**Metabolite levels across eleven organs of young and old male and female C57BL/6NCrl mice**

Eleven organs (bladder, brain, heart, kidney, liver, lung, quadriceps muscle, pancreas, spleen, thymus and tongue) were taken from male and female C57BL/6NCrl mice aged 3 or 24 months and snap frozen. Polar metabolites were extracted from equal tissue weights in methanol–water. They were then measured by targeted triple-quadrupole LC-MS/MS in negative ion mode against a reference library. Comparing organs shows where each metabolite is concentrated, and comparing ages shows how this shifts in old animals.

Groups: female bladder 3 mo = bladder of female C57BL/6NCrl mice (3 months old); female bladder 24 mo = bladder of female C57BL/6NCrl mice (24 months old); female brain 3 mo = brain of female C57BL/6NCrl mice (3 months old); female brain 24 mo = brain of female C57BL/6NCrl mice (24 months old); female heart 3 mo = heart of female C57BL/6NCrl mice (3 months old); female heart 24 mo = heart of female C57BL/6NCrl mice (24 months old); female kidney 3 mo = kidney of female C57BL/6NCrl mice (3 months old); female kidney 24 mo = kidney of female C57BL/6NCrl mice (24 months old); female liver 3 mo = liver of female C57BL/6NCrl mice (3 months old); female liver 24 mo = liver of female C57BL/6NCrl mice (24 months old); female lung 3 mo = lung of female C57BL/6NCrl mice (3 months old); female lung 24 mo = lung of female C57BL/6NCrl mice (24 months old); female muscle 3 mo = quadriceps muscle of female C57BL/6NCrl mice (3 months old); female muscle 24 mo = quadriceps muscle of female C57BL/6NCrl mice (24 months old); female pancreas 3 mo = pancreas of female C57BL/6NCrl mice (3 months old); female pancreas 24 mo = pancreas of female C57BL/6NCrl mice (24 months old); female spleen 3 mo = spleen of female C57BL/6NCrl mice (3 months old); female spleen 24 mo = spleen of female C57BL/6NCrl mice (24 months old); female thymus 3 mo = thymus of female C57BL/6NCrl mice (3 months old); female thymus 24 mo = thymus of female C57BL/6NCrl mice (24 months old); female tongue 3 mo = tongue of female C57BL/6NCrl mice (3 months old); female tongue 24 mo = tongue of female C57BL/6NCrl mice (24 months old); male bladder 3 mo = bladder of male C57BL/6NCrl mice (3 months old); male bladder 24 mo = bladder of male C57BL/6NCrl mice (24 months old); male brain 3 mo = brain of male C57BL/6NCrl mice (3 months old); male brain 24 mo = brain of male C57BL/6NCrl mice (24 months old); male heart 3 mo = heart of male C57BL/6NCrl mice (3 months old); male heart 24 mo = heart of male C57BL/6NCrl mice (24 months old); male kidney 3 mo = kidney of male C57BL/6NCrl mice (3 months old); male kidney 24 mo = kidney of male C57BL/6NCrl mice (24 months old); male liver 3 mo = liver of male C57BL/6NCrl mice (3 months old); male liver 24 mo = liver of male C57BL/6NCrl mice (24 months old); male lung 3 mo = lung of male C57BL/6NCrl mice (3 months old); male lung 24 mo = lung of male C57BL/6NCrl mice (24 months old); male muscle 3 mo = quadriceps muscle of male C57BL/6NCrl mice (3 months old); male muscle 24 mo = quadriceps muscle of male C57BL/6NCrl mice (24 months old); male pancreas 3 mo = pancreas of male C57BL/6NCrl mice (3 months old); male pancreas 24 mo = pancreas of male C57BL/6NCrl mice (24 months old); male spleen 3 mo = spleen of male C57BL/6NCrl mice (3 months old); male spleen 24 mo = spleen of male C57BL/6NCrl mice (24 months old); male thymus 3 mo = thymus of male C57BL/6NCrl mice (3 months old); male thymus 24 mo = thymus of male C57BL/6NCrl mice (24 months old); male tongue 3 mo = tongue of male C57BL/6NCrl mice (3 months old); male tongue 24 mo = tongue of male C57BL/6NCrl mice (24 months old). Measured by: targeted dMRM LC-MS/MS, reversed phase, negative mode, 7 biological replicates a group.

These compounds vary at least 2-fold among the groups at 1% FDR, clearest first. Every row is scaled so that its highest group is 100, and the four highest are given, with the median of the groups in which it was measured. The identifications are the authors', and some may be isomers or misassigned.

name	levels
Fructose 1,6-bisphosphate	female muscle 3 mo (100), male tongue 3 mo (44), female tongue 3 mo (39), male muscle 3 mo (32), median of 44 (5)
N-Acetylaspartylglutamic acid	female brain 24 mo (100), male brain 3 mo (79), male brain 24 mo (77), female brain 3 mo (72), median of 44 (<1)
dTTP	female thymus 3 mo (100), male thymus 3 mo (23), female spleen 24 mo (5), male spleen 3 mo (3), median of 44 (<1)
N-Acetylaspartic acid	female brain 3 mo (100), male brain 3 mo (95), female brain 24 mo (93), male brain 24 mo (92), median of 44 (1)
Phosphoserine	female pancreas 3 mo (100), male pancreas 3 mo (77), male pancreas 24 mo (66), female pancreas 24 mo (44), median of 44 (1)
NADH	female liver 24 mo (100), male kidney 24 mo (97), male kidney 3 mo (97), female kidney 3 mo (85), median of 44 (10)
Orotic acid	male bladder 3 mo (100), female bladder 24 mo (18), male bladder 24 mo (15), female bladder 3 mo (14), median of 44 (2)
N-Acetylglutamic acid	male liver 24 mo (100), female liver 24 mo (83), male liver 3 mo (76), female liver 3 mo (75), median of 44 (3)
Coenzyme A	female liver 24 mo (100), female liver 3 mo (95), male liver 3 mo (66), male liver 24 mo (61), median of 44 (5)
CTP	female thymus 3 mo (100), male thymus 3 mo (22), female lung 3 mo (21), male muscle 3 mo (17), median of 44 (4)
Sedoheptulose 7-phosphate	female liver 24 mo (100), male liver 24 mo (80), male liver 3 mo (60), female liver 3 mo (43), median of 44 (9)
UTP	female thymus 3 mo (100), female liver 24 mo (69), male liver 24 mo (61), female liver 3 mo (52), median of 44 (10)
Dihydroxyacetone phosphate	male bladder 3 mo (100), female lung 3 mo (44), male liver 24 mo (21), female lung 24 mo (19), median of 44 (4)
Hypoxanthine	male kidney 3 mo (100), female kidney 3 mo (78), male kidney 24 mo (63), female kidney 24 mo (55), median of 44 (17)
Uridine	male kidney 3 mo (100), female kidney 3 mo (80), male kidney 24 mo (74), male brain 3 mo (67), median of 44 (20)
Uracil	male kidney 3 mo (100), female kidney 3 mo (89), male kidney 24 mo (81), female kidney 24 mo (75), median of 44 (8)
Riboflavin	male bladder 3 mo (100), female bladder 3 mo (28), male bladder 24 mo (24), male kidney 3 mo (20), median of 44 (3)
Xanthosine	male bladder 3 mo (100), male kidney 24 mo (89), female liver 24 mo (88), female kidney 3 mo (85), median of 44 (7)
ITP	female muscle 3 mo (100), male muscle 3 mo (95), female liver 24 mo (49), female liver 3 mo (46), median of 44 (10)
Phosphoenolpyruvic acid	female liver 3 mo (100), female liver 24 mo (81), male liver 24 mo (41), male kidney 3 mo (29), median of 44 (7)
Allantoin	male bladder 3 mo (100), female bladder 24 mo (46), male bladder 24 mo (33), female bladder 3 mo (33), median of 44 (10)
dGTP or ATP	female muscle 3 mo (100), male muscle 3 mo (97), female liver 24 mo (51), female liver 3 mo (48), median of 44 (11)
CMP	female thymus 3 mo (100), male spleen 24 mo (88), male spleen 3 mo (83), male thymus 3 mo (82), median of 44 (26)
Adenylosuccinic acid	female brain 3 mo (100), female brain 24 mo (94), male brain 24 mo (84), male brain 3 mo (79), median of 44 (16)
CDP	female thymus 3 mo (100), male thymus 3 mo (58), female spleen 3 mo (34), female lung 24 mo (27), median of 44 (6)
Xanthine	female kidney 3 mo (100), male kidney 3 mo (100), male kidney 24 mo (94), female kidney 24 mo (77), median of 44 (18)
Citrulline	male pancreas 3 mo (100), female pancreas 3 mo (97), male pancreas 24 mo (50), female pancreas 24 mo (44), median of 44 (12)
2-Phosphoglyceric acid	female tongue 24 mo (100), female muscle 3 mo (93), male muscle 24 mo (63), male muscle 3 mo (60), median of 44 (14)
UMP	female liver 3 mo (100), male liver 3 mo (99), male liver 24 mo (91), male pancreas 3 mo (84), median of 44 (42)
2-Aminoadipic acid	male pancreas 3 mo (100), male thymus 3 mo (89), female thymus 3 mo (88), male pancreas 24 mo (84), median of 44 (35)
UDP	female thymus 3 mo (100), female pancreas 24 mo (63), male pancreas 3 mo (62), female spleen 3 mo (60), median of 44 (17)
Creatine	female muscle 3 mo (100), male muscle 24 mo (95), female heart 24 mo (89), male muscle 3 mo (89), median of 44 (24)
Phosphoethanolamine	male pancreas 3 mo (100), female thymus 3 mo (98), male spleen 3 mo (95), female spleen 3 mo (95), median of 44 (30)
UDP-glucose or UDP-galactose	female liver 3 mo (100), male liver 3 mo (97), male liver 24 mo (96), female liver 24 mo (73), median of 44 (35)
UDP-N-acetylglucosamine	male pancreas 3 mo (100), female pancreas 3 mo (92), male pancreas 24 mo (83), female pancreas 24 mo (74), median of 44 (22)
Carbamoylaspartic acid	male liver 24 mo (100), female spleen 24 mo (76), male bladder 3 mo (53), male liver 3 mo (50), median of 44 (19)
Glyceric acid	female brain 24 mo (100), female brain 3 mo (87), female liver 24 mo (39), female liver 3 mo (34), median of 44 (10)
trans-4-Hydroxyproline	male pancreas 3 mo (100), male muscle 3 mo (67), female pancreas 3 mo (50), male thymus 3 mo (33), median of 44 (9)
dGDP or ADP	female heart 24 mo (100), female heart 3 mo (96), female liver 3 mo (68), male heart 3 mo (64), median of 44 (35)
Aconitic acid	male bladder 3 mo (100), female bladder 3 mo (27), male kidney 24 mo (20), female heart 24 mo (17), median of 44 (8)
4-Hydroxybenzoic acid	male bladder 3 mo (100), female bladder 3 mo (52), female bladder 24 mo (47), male kidney 3 mo (17), median of 44 (5)
IDP	female heart 24 mo (100), female heart 3 mo (100), female liver 3 mo (70), male heart 3 mo (66), median of 44 (35)
NADP+	female liver 3 mo (100), female liver 24 mo (96), male kidney 3 mo (70), female kidney 3 mo (65), median of 44 (12)
Uric acid	male bladder 3 mo (100), female liver 24 mo (95), male liver 24 mo (79), male liver 3 mo (76), median of 44 (23)
Adenine	male kidney 3 mo (100), female kidney 3 mo (83), male kidney 24 mo (76), male brain 3 mo (68), median of 44 (31)
Carglumic acid	male brain 3 mo (100), female brain 3 mo (87), male brain 24 mo (86), female brain 24 mo (84), median of 44 (19)
Homocitric acid	male kidney 3 mo (100), female brain 3 mo (87), male brain 3 mo (81), female brain 24 mo (69), median of 44 (9)
Pyridoxal 5'-phosphate	female liver 3 mo (100), female liver 24 mo (84), male liver 3 mo (58), male liver 24 mo (58), median of 44 (24)
IMP	male muscle 24 mo (100), female tongue 24 mo (98), male tongue 3 mo (97), male tongue 24 mo (96), median of 44 (13)
AMP or dGMP	male heart 24 mo (100), female heart 24 mo (95), female heart 3 mo (94), male heart 3 mo (85), median of 44 (61)
cAMP	male brain 24 mo (100), female brain 24 mo (76), female spleen 24 mo (65), male brain 3 mo (64), median of 44 (18)
Carnitine	female heart 24 mo (100), male heart 3 mo (96), female heart 3 mo (89), male heart 24 mo (75), median of 44 (32)
Kynurenine	male lung 24 mo (100), female lung 24 mo (100), female lung 3 mo (54), female pancreas 24 mo (52), median of 44 (18)
Adipic acid or Methylglutaric acid or 2,2-Dimethylsuccinic acid	male tongue 3 mo (100), male tongue 24 mo (87), female brain 3 mo (86), female tongue 3 mo (79), median of 44 (21)
Argininosuccinic acid	female liver 3 mo (100), male liver 24 mo (97), male liver 3 mo (90), female liver 24 mo (70), median of 44 (20)
S-Adenosylhomocysteine	male liver 24 mo (100), male liver 3 mo (95), female liver 24 mo (83), female liver 3 mo (79), median of 44 (15)
Asparagine	male pancreas 3 mo (100), female pancreas 3 mo (89), male pancreas 24 mo (63), female pancreas 24 mo (42), median of 44 (14)
Proline	male pancreas 3 mo (100), male pancreas 24 mo (95), female pancreas 3 mo (93), female thymus 3 mo (79), median of 44 (19)
Salicylic acid	male liver 24 mo (100), female bladder 3 mo (50), female liver 3 mo (40), female bladder 24 mo (36), median of 44 (17)
FAD	female liver 3 mo (100), male kidney 3 mo (85), female heart 3 mo (84), female heart 24 mo (81), median of 44 (17)
3-Hydroxybutyric acid	female liver 3 mo (100), male liver 24 mo (91), female liver 24 mo (89), male liver 3 mo (68), median of 44 (16)
NAD+	female heart 24 mo (100), female heart 3 mo (96), male kidney 3 mo (91), male heart 3 mo (91), median of 44 (55)
Histidine	female liver 24 mo (100), male liver 3 mo (99), male liver 24 mo (94), female liver 3 mo (92), median of 44 (18)
Succinic acid	male kidney 3 mo (100), male kidney 24 mo (90), male liver 24 mo (90), female kidney 3 mo (88), median of 44 (42)
Citramalic acid or 2-Hydroxyglutaric acid	male bladder 3 mo (100), male brain 3 mo (75), female brain 3 mo (72), female brain 24 mo (68), median of 44 (24)
Sphinganine	female kidney 3 mo (100), male spleen 24 mo (82), female kidney 24 mo (77), female spleen 24 mo (76), median of 44 (33)
Glutathione disulfide	female kidney 3 mo (100), female kidney 24 mo (99), female liver 3 mo (96), male liver 3 mo (96), median of 44 (61)
Glutamine	female brain 24 mo (100), male brain 24 mo (93), female brain 3 mo (88), male brain 3 mo (77), median of 44 (19)
Tyrosine	male pancreas 24 mo (100), male pancreas 3 mo (98), female pancreas 3 mo (65), male spleen 3 mo (38), median of 44 (21)
Aspartic acid	female spleen 3 mo (100), female spleen 24 mo (98), male spleen 24 mo (97), male spleen 3 mo (93), median of 44 (60)
Malonic acid	male bladder 3 mo (100), female bladder 3 mo (79), female kidney 3 mo (75), female bladder 24 mo (60), median of 44 (25)
Threonine	male pancreas 3 mo (100), female pancreas 3 mo (78), female thymus 3 mo (73), female pancreas 24 mo (69), median of 44 (37)
Methionine	male pancreas 3 mo (100), female pancreas 3 mo (86), male pancreas 24 mo (80), male spleen 3 mo (56), median of 44 (38)
Serine	female pancreas 3 mo (100), male pancreas 3 mo (97), female brain 3 mo (91), male brain 3 mo (86), median of 44 (37)
Maleic acid	female heart 24 mo (100), female kidney 3 mo (94), male kidney 24 mo (93), male heart 24 mo (88), median of 44 (44)
Glutamic acid	female brain 3 mo (100), male brain 3 mo (94), male brain 24 mo (92), female brain 24 mo (91), median of 44 (49)
Citric acid or Isocitric acid	male pancreas 3 mo (100), male pancreas 24 mo (96), female pancreas 3 mo (95), male bladder 3 mo (95), median of 44 (48)
Taurine	male bladder 3 mo (100), female bladder 3 mo (81), female heart 24 mo (78), female bladder 24 mo (76), median of 44 (56)
Leucine or Isoleucine	female liver 24 mo (100), male pancreas 3 mo (91), male liver 24 mo (85), male pancreas 24 mo (84), median of 44 (50)
Tryptophan	female pancreas 24 mo (100), female pancreas 3 mo (94), female liver 24 mo (90), female spleen 24 mo (90), median of 44 (61)

Known tissue signatures show up clearly: N-acetylaspartate and N-acetylaspartylglutamate peak in brain, and the DNA and RNA precursors dTTP, CTP and UTP peak in the thymus, whose thymocytes proliferate rapidly. N-acetylglutamate, the activator of the first urea-cycle enzyme, peaks in liver, while fructose 1,6-bisphosphate, IMP and ITP peak in skeletal muscle. Bladder samples likely carry residual urine, which may explain why allantoin, riboflavin and orotic acid peak there.